Small extracellular vesicle proteins from human triple-negative breast cancer cells after chloroquine treatment and LC3B knockout

Small extracellular vesicles were collected from human triple-negative breast cancer cells, either parental or lacking the autophagy protein LC3B (MAP1LC3B), with or without chloroquine, and their proteins were quantified with isobaric tags. Chloroquine is a weak base that collects in lysosomes and raises their pH. This blocks lysosomal degradation and stalls autophagic turnover. LC3B belongs to the ATG8 family of ubiquitin-like proteins, which are lipidated onto autophagic membranes and recruit cargo receptors.

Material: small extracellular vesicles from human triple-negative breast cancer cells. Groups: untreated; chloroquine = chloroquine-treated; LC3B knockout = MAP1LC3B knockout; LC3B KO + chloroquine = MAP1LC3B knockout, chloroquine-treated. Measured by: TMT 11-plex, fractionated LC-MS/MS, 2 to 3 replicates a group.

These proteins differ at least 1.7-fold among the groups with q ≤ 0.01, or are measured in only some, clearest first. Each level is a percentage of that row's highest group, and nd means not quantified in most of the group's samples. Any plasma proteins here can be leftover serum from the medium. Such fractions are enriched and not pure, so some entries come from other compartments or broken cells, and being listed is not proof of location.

MAP1LC3B2 (Microtubule-associated protein 1 light chain 3 beta 2): untreated = 51, chloroquine = 100, LC3B knockout = 8, LC3B KO + chloroquine = 8; GABARAPL2 (Gamma-aminobutyric acid receptor-associated protein-like 2): untreated = 28, chloroquine = 72, LC3B knockout = 34, LC3B KO + chloroquine = 100; NCOA4 (Nuclear receptor coactivator 4): untreated = 27, chloroquine = 80, LC3B knockout = 34, LC3B KO + chloroquine = 100; PIWIL1 (Piwi-like protein 1): untreated = 19, chloroquine = 80, LC3B knockout = 29, LC3B KO + chloroquine = 100; NBR1 (Next to BRCA1 gene 1 protein): untreated = 29, chloroquine = 79, LC3B knockout = 34, LC3B KO + chloroquine = 100; TAX1BP1 (Tax1-binding protein 1): untreated = 29, chloroquine = 93, LC3B knockout = 33, LC3B KO + chloroquine = 100; HGFAC (Hepatocyte growth factor activator serine protease): untreated = 25, chloroquine = 44, LC3B knockout = 43, LC3B KO + chloroquine = 100; CALCOCO2 (Calcium-binding and coiled-coil domain-containing protein 2): untreated = 33, chloroquine = 85, LC3B knockout = 41, LC3B KO + chloroquine = 100; CRIP2 (Cysteine-rich protein 2): untreated = 100, chloroquine = 84, LC3B knockout = 34, LC3B KO + chloroquine = 34; HSD3B1 (3 beta-hydroxysteroid dehydrogenase/Delta 5-->4-isomerase type 1): untreated = 100, chloroquine = 95, LC3B knockout = 21, LC3B KO + chloroquine = 21; SERINC1 (Serine incorporator 1): untreated = 32, chloroquine = 76, LC3B knockout = 50, LC3B KO + chloroquine = 100; GINM1 (Glycoprotein integral membrane protein 1): untreated = 28, chloroquine = 62, LC3B knockout = 39, LC3B KO + chloroquine = 100; APP (Amyloid-beta precursor protein): untreated = 38, chloroquine = 74, LC3B knockout = 46, LC3B KO + chloroquine = 100; CCN1 (CCN family member 1): untreated = 33, chloroquine = 64, LC3B knockout = 43, LC3B KO + chloroquine = 100; UGCG (Ceramide glucosyltransferase): untreated = 39, chloroquine = 76, LC3B knockout = 54, LC3B KO + chloroquine = 100; APLP2 (Amyloid beta precursor like protein 2): untreated = 38, chloroquine = 79, LC3B knockout = 40, LC3B KO + chloroquine = 100; TMEM127 (Transmembrane protein 127): untreated = 38, chloroquine = 76, LC3B knockout = 58, LC3B KO + chloroquine = 100; ITM2B (Integral membrane protein 2B): untreated = 35, chloroquine = 83, LC3B knockout = 39, LC3B KO + chloroquine = 100; COL12A1 (Collagen alpha-1(XII) chain): untreated = 46, chloroquine = 100, LC3B knockout = 37, LC3B KO + chloroquine = 58.
PMAIP1 (Phorbol-12-myristate-13-acetate-induced protein 1): untreated = 25, chloroquine = 91, LC3B knockout = 47, LC3B KO + chloroquine = 100; AREG (Amphiregulin): untreated = 42, chloroquine = 100, LC3B knockout = 29, LC3B KO + chloroquine = 71; GABARAP (Gamma-aminobutyric acid receptor-associated protein): untreated = 35, chloroquine = 77, LC3B knockout = 40, LC3B KO + chloroquine = 100; TGFBR2 (TGF-beta receptor type-2): untreated = 38, chloroquine = 88, LC3B knockout = 49, LC3B KO + chloroquine = 100; CACNA1I (Voltage-dependent T-type calcium channel subunit alpha-1I): untreated = 27, chloroquine = 49, LC3B knockout = 45, LC3B KO + chloroquine = 100; SERINC3 (Serine incorporator 3): untreated = 40, chloroquine = 84, LC3B knockout = 54, LC3B KO + chloroquine = 100; PLEKHB2 (Pleckstrin homology domain-containing family B member 2): untreated = 39, chloroquine = 88, LC3B knockout = 50, LC3B KO + chloroquine = 100; SPINT2 (Kunitz-type protease inhibitor 2): untreated = 47, chloroquine = 89, LC3B knockout = 55, LC3B KO + chloroquine = 100; FAT1 (Protocadherin Fat 1): untreated = 44, chloroquine = 74, LC3B knockout = 52, LC3B KO + chloroquine = 100; TAGLN (Transgelin): untreated = 37, chloroquine = 35, LC3B knockout = 100, LC3B KO + chloroquine = 95; SLC38A2 (Sodium-coupled neutral amino acid symporter 2): untreated = 34, chloroquine = 100, LC3B knockout = 44, LC3B KO + chloroquine = 100; PCDHB11 (Protocadherin beta-11): untreated = 48, chloroquine = 83, LC3B knockout = 60, LC3B KO + chloroquine = 100; UBL3 (Ubiquitin-like protein 3): untreated = 39, chloroquine = 70, LC3B knockout = 64, LC3B KO + chloroquine = 100; TMEM59 (Transmembrane protein 59): untreated = 42, chloroquine = 91, LC3B knockout = 48, LC3B KO + chloroquine = 100; BMP4 (Bone morphogenetic protein 4): untreated = 38, chloroquine = 70, LC3B knockout = 46, LC3B KO + chloroquine = 100; ANTXR1 (Anthrax toxin receptor 1): untreated = 49, chloroquine = 87, LC3B knockout = 60, LC3B KO + chloroquine = 100; IFNGR1 (Interferon gamma receptor 1): untreated = 46, chloroquine = 95, LC3B knockout = 51, LC3B KO + chloroquine = 100; F2RL1 (Proteinase-activated receptor 2): untreated = 41, chloroquine = 68, LC3B knockout = 55, LC3B KO + chloroquine = 100; CSNK1G1 (Casein kinase I isoform gamma-1): untreated = 40, chloroquine = 68, LC3B knockout = 58, LC3B KO + chloroquine = 100.
CLDN4 (Claudin-4): untreated = 35, chloroquine = 70, LC3B knockout = 48, LC3B KO + chloroquine = 100; H2BC1 (Histone H2B type 1-A): untreated = 85, chloroquine = 100, LC3B knockout = 32, LC3B KO + chloroquine = 46; SLC2A1 (Solute carrier family 2, facilitated glucose transporter member 1): untreated = 42, chloroquine = 65, LC3B knockout = 54, LC3B KO + chloroquine = 100; ITM2C (Integral membrane protein 2C): untreated = 47, chloroquine = 88, LC3B knockout = 53, LC3B KO + chloroquine = 100; CHIC2 (Cysteine-rich hydrophobic domain-containing protein 2): untreated = 40, chloroquine = 84, LC3B knockout = 52, LC3B KO + chloroquine = 100; NDFIP1 (NEDD4 family-interacting protein 1): untreated = 43, chloroquine = 87, LC3B knockout = 46, LC3B KO + chloroquine = 100; ADGRF5 (Adhesion G protein-coupled receptor F5): untreated = 48, chloroquine = 91, LC3B knockout = 63, LC3B KO + chloroquine = 100; TNIP1 (TNFAIP3-interacting protein 1): untreated = 43, chloroquine = 100, LC3B knockout = 42, LC3B KO + chloroquine = 90; NRSN2 (Neurensin-2): untreated = 43, chloroquine = 87, LC3B knockout = 48, LC3B KO + chloroquine = 100; CLDND1 (Claudin domain-containing protein 1): untreated = 43, chloroquine = 71, LC3B knockout = 52, LC3B KO + chloroquine = 100; SLC39A1 (Zinc transporter ZIP1): untreated = 47, chloroquine = 84, LC3B knockout = 58, LC3B KO + chloroquine = 100; RNF24 (RING finger protein 24): untreated = 42, chloroquine = 88, LC3B knockout = 59, LC3B KO + chloroquine = 100; AXL (Tyrosine-protein kinase receptor UFO): untreated = 50, chloroquine = 77, LC3B knockout = 57, LC3B KO + chloroquine = 100; SLC37A2 (Glucose-6-phosphate exchanger SLC37A2): untreated = 40, chloroquine = 78, LC3B knockout = 69, LC3B KO + chloroquine = 100; MXRA8 (Matrix remodeling-associated protein 8): untreated = 51, chloroquine = 97, LC3B knockout = 65, LC3B KO + chloroquine = 100; COL13A1 (Collagen alpha-1(XIII) chain): untreated = 36, chloroquine = 67, LC3B knockout = 52, LC3B KO + chloroquine = 100; F2R (Proteinase-activated receptor 1): untreated = 50, chloroquine = 82, LC3B knockout = 52, LC3B KO + chloroquine = 100; VOPP1 (WW domain binding protein VOPP1): untreated = 49, chloroquine = 100, LC3B knockout = 41, LC3B KO + chloroquine = 83; DNAJA4 (DnaJ homolog subfamily A member 4): untreated = 43, chloroquine = 42, LC3B knockout = 91, LC3B KO + chloroquine = 100.
SLC16A7 (Monocarboxylate transporter 2): untreated = 45, chloroquine = 63, LC3B knockout = 73, LC3B KO + chloroquine = 100; FN1 (Fibronectin): untreated = 68, chloroquine = 100, LC3B knockout = 39, LC3B KO + chloroquine = 49; SNCG (Gamma-synuclein): untreated = 100, chloroquine = 75, LC3B knockout = 51, LC3B KO + chloroquine = 47; SH3BGRL3 (SH3 domain-binding glutamic acid-rich-like protein 3): untreated = 100, chloroquine = 78, LC3B knockout = 64, LC3B KO + chloroquine = 53; HLA-DRA (HLA class II histocompatibility antigen, DR alpha chain): untreated = 88, chloroquine = 100, LC3B knockout = 43, LC3B KO + chloroquine = 45; SQSTM1 (Sequestosome-1): untreated = 50, chloroquine = 100, LC3B knockout = 42, LC3B KO + chloroquine = 80; SEMA3C (Semaphorin-3C): untreated = 43, chloroquine = 76, LC3B knockout = 53, LC3B KO + chloroquine = 100; TNFRSF10B (Tumor necrosis factor receptor superfamily member 10B): untreated = 50, chloroquine = 91, LC3B knockout = 55, LC3B KO + chloroquine = 100; KCT2 (Keratinocyte-associated transmembrane protein 2): untreated = 42, chloroquine = 79, LC3B knockout = 57, LC3B KO + chloroquine = 100; SLC6A6 (Sodium- and chloride-dependent taurine transporter): untreated = 49, chloroquine = 85, LC3B knockout = 60, LC3B KO + chloroquine = 100; TSPAN14 (Tetraspanin-14): untreated = 50, chloroquine = 89, LC3B knockout = 61, LC3B KO + chloroquine = 100; BACE2 (Beta-secretase 2): untreated = 55, chloroquine = 100, LC3B knockout = 46, LC3B KO + chloroquine = 75; ANTXR2 (Anthrax toxin receptor 2): untreated = 49, chloroquine = 93, LC3B knockout = 54, LC3B KO + chloroquine = 100; RNF19A (E3 ubiquitin-protein ligase RNF19A): untreated = 51, chloroquine = 97, LC3B knockout = 60, LC3B KO + chloroquine = 100; ARRDC3 (Arrestin domain-containing protein 3): untreated = 50, chloroquine = 100, LC3B knockout = 60, LC3B KO + chloroquine = 96; CALCOCO1 (Calcium-binding and coiled-coil domain-containing protein 1): untreated = 46, chloroquine = 100, LC3B knockout = 45, LC3B KO + chloroquine = 95; PTPRS (Receptor-type tyrosine-protein phosphatase S): untreated = 55, chloroquine = 78, LC3B knockout = 67, LC3B KO + chloroquine = 100; DSP (Desmoplakin): untreated = 100, chloroquine = 89, LC3B knockout = 44, LC3B KO + chloroquine = 45; GAS6 (Growth arrest-specific protein 6): untreated = 54, chloroquine = 88, LC3B knockout = 58, LC3B KO + chloroquine = 100.
SGMS2 (Phosphatidylcholine:ceramide cholinephosphotransferase 2): untreated = 56, chloroquine = 83, LC3B knockout = 69, LC3B KO + chloroquine = 100; THBS1 (Thrombospondin-1): untreated = 58, chloroquine = 98, LC3B knockout = 47, LC3B KO + chloroquine = 100; TNFRSF21 (Tumor necrosis factor receptor superfamily member 21): untreated = 50, chloroquine = 95, LC3B knockout = 58, LC3B KO + chloroquine = 100; DTL (Denticleless protein homolog): untreated = 100, chloroquine = 75, LC3B knockout = 75, LC3B KO + chloroquine = 50; PPT1 (Palmitoyl-protein thioesterase 1): untreated = 100, chloroquine = 68, LC3B knockout = 72, LC3B KO + chloroquine = 55; CCN2 (CCN family member 2): untreated = 55, chloroquine = 100, LC3B knockout = 53, LC3B KO + chloroquine = 86; QSOX1 (Sulfhydryl oxidase 1): untreated = 50, chloroquine = 86, LC3B knockout = 56, LC3B KO + chloroquine = 100; SCPEP1 (Retinoid-inducible serine carboxypeptidase): untreated = 100, chloroquine = 57, LC3B knockout = 86, LC3B KO + chloroquine = 57; LAPTM4A (Lysosomal-associated transmembrane protein 4A): untreated = 55, chloroquine = 87, LC3B knockout = 63, LC3B KO + chloroquine = 100; IL13RA1 (Interleukin-13 receptor subunit alpha-1): untreated = 49, chloroquine = 76, LC3B knockout = 66, LC3B KO + chloroquine = 100; CRIM1 (Cysteine-rich motor neuron 1 protein): untreated = 61, chloroquine = 99, LC3B knockout = 52, LC3B KO + chloroquine = 100; MFAP3 (Microfibril-associated glycoprotein 3): untreated = 53, chloroquine = 96, LC3B knockout = 64, LC3B KO + chloroquine = 100; NDRG1 (Protein NDRG1): untreated = 81, chloroquine = 100, LC3B knockout = 56, LC3B KO + chloroquine = 71; ICAM1 (Intercellular adhesion molecule 1): untreated = 76, chloroquine = 100, LC3B knockout = 45, LC3B KO + chloroquine = 66; LRP10 (Low-density lipoprotein receptor-related protein 10): untreated = 47, chloroquine = 98, LC3B knockout = 58, LC3B KO + chloroquine = 100; EPHA2 (Ephrin type-A receptor 2): untreated = 57, chloroquine = 95, LC3B knockout = 63, LC3B KO + chloroquine = 100; XPR1 (Solute carrier family 53 member 1): untreated = 55, chloroquine = 82, LC3B knockout = 69, LC3B KO + chloroquine = 100; SNX17 (Sorting nexin-17): untreated = 48, chloroquine = 74, LC3B knockout = 63, LC3B KO + chloroquine = 100; GPRC5A (Retinoic acid-induced protein 3): untreated = 51, chloroquine = 87, LC3B knockout = 57, LC3B KO + chloroquine = 100.
HRH1 (Histamine H1 receptor): untreated = 49, chloroquine = 83, LC3B knockout = 55, LC3B KO + chloroquine = 100; CD55 (Complement decay-accelerating factor): untreated = 55, chloroquine = 69, LC3B knockout = 76, LC3B KO + chloroquine = 100; SLC4A2 (Anion exchange protein 2): untreated = 55, chloroquine = 94, LC3B knockout = 58, LC3B KO + chloroquine = 100; NDFIP2 (NEDD4 family-interacting protein 2): untreated = 57, chloroquine = 100, LC3B knockout = 65, LC3B KO + chloroquine = 94; CXADR (Coxsackievirus and adenovirus receptor): untreated = 69, chloroquine = 100, LC3B knockout = 51, LC3B KO + chloroquine = 63; TNFRSF1A (Tumor necrosis factor receptor superfamily member 1A): untreated = 54, chloroquine = 79, LC3B knockout = 54, LC3B KO + chloroquine = 100; ZDHHC20 (Palmitoyltransferase ZDHHC20): untreated = 56, chloroquine = 90, LC3B knockout = 74, LC3B KO + chloroquine = 100; CD81 (CD81 antigen): untreated = 56, chloroquine = 87, LC3B knockout = 54, LC3B KO + chloroquine = 100; STX8 (Syntaxin-8): untreated = 50, chloroquine = 91, LC3B knockout = 70, LC3B KO + chloroquine = 100; LDLR (Low-density lipoprotein receptor): untreated = 70, chloroquine = 100, LC3B knockout = 55, LC3B KO + chloroquine = 88; FBP2 (Fructose-1,6-bisphosphatase isozyme 2): untreated = 100, chloroquine = 87, LC3B knockout = 54, LC3B KO + chloroquine = 52; PLPP3 (Phospholipid phosphatase 3): untreated = 57, chloroquine = 93, LC3B knockout = 65, LC3B KO + chloroquine = 100; CTSS (Cathepsin S): untreated = 100, chloroquine = 87, LC3B knockout = 55, LC3B KO + chloroquine = 51; EVI2A (Protein EVI2A): untreated = 50, chloroquine = 75, LC3B knockout = 59, LC3B KO + chloroquine = 100; MILR1 (Allergin-1): untreated = 54, chloroquine = 81, LC3B knockout = 67, LC3B KO + chloroquine = 100; TNC (Tenascin): untreated = 66, chloroquine = 100, LC3B knockout = 51, LC3B KO + chloroquine = 74; NOTCH1 (Neurogenic locus notch homolog protein 1): untreated = 66, chloroquine = 100, LC3B knockout = 53, LC3B KO + chloroquine = 83; LRP12 (Low-density lipoprotein receptor-related protein 12): untreated = 56, chloroquine = 96, LC3B knockout = 60, LC3B KO + chloroquine = 100; TNFSF9 (Tumor necrosis factor ligand superfamily member 9): untreated = 67, chloroquine = 100, LC3B knockout = 52, LC3B KO + chloroquine = 75.
OCLN (Occludin): untreated = 52, chloroquine = 81, LC3B knockout = 70, LC3B KO + chloroquine = 100; PRR3 (Proline-rich protein 3): untreated = 54, chloroquine = 60, LC3B knockout = 85, LC3B KO + chloroquine = 100; CCPG1 (Cell cycle progression protein 1): untreated = 49, chloroquine = 91, LC3B knockout = 56, LC3B KO + chloroquine = 100; SLC39A14 (Metal cation symporter ZIP14): untreated = 55, chloroquine = 73, LC3B knockout = 68, LC3B KO + chloroquine = 100; CFH (Complement factor H): untreated = 57, chloroquine = 66, LC3B knockout = 78, LC3B KO + chloroquine = 100; CHST11 (Carbohydrate sulfotransferase 11): untreated = 69, chloroquine = 100, LC3B knockout = 58, LC3B KO + chloroquine = 100; SPRY2 (Protein sprouty homolog 2): untreated = 56, chloroquine = 100, LC3B knockout = 54, LC3B KO + chloroquine = 94; F3 (Tissue factor): untreated = 51, chloroquine = 72, LC3B knockout = 63, LC3B KO + chloroquine = 100; ACVR1 (Activin receptor type-1): untreated = 55, chloroquine = 93, LC3B knockout = 71, LC3B KO + chloroquine = 100; PDCD4 (Programmed cell death protein 4): untreated = 57, chloroquine = 65, LC3B knockout = 86, LC3B KO + chloroquine = 100; CCNA2 (Cyclin-A2): untreated = 100, chloroquine = 70, LC3B knockout = 68, LC3B KO + chloroquine = 52; SLC29A1 (Equilibrative nucleoside transporter 1): untreated = 54, chloroquine = 74, LC3B knockout = 71, LC3B KO + chloroquine = 100; NRP1 (Neuropilin-1): untreated = 50, chloroquine = 83, LC3B knockout = 61, LC3B KO + chloroquine = 100; TGFB2 (Transforming growth factor beta-2 proprotein): untreated = 54, chloroquine = 72, LC3B knockout = 63, LC3B KO + chloroquine = 100; PNKD (Probable thioesterase PNKD): untreated = 56, chloroquine = 85, LC3B knockout = 55, LC3B KO + chloroquine = 100; OSMR (Oncostatin-M-specific receptor subunit beta): untreated = 58, chloroquine = 100, LC3B knockout = 56, LC3B KO + chloroquine = 80; MICB (MHC class I polypeptide-related sequence B): untreated = 74, chloroquine = 100, LC3B knockout = 55, LC3B KO + chloroquine = 74; PRSS23 (Serine protease 23): untreated = 74, chloroquine = 100, LC3B knockout = 53, LC3B KO + chloroquine = 86; RHOB (Rho-related GTP-binding protein RhoB): untreated = 53, chloroquine = 95, LC3B knockout = 63, LC3B KO + chloroquine = 100.
ASF1B (Histone chaperone ASF1B): untreated = 100, chloroquine = 69, LC3B knockout = 80, LC3B KO + chloroquine = 53; RNF149 (E3 ubiquitin-protein ligase RNF149): untreated = 55, chloroquine = 100, LC3B knockout = 60, LC3B KO + chloroquine = 93; HMGN1 (Non-histone chromosomal protein HMG-14): untreated = 57, chloroquine = 67, LC3B knockout = 85, LC3B KO + chloroquine = 100; MAN2B1 (Lysosomal alpha-mannosidase): untreated = 100, chloroquine = 74, LC3B knockout = 59, LC3B KO + chloroquine = 54; WASF1 (Actin-binding protein WASF1): untreated = 95, chloroquine = 100, LC3B knockout = 61, LC3B KO + chloroquine = 57; TRANK1 (TPR and ankyrin repeat-containing protein 1): untreated = 57, chloroquine = 59, LC3B knockout = 91, LC3B KO + chloroquine = 100; LRRC8A (Volume-regulated anion channel subunit LRRC8A): untreated = 56, chloroquine = 89, LC3B knockout = 77, LC3B KO + chloroquine = 100.

ATG8 paralogs (GABARAP, GABARAPL2) and autophagy cargo receptors (NCOA4, NBR1, TAX1BP1, CALCOCO2) are lowest in untreated vesicles and highest with chloroquine, most of all in knockout cells given chloroquine. Several membrane and secreted proteins, among them APP, APLP2, ITM2B, SERINC1 and SERINC3, follow the same pattern. MAP1LC3B2 is low in both knockout groups, probably because its peptides are shared with LC3B, and proteins such as CRIP2 and HSD3B1 that drop in the knockout whether or not chloroquine is given may reflect differences between cell clones rather than loss of LC3B.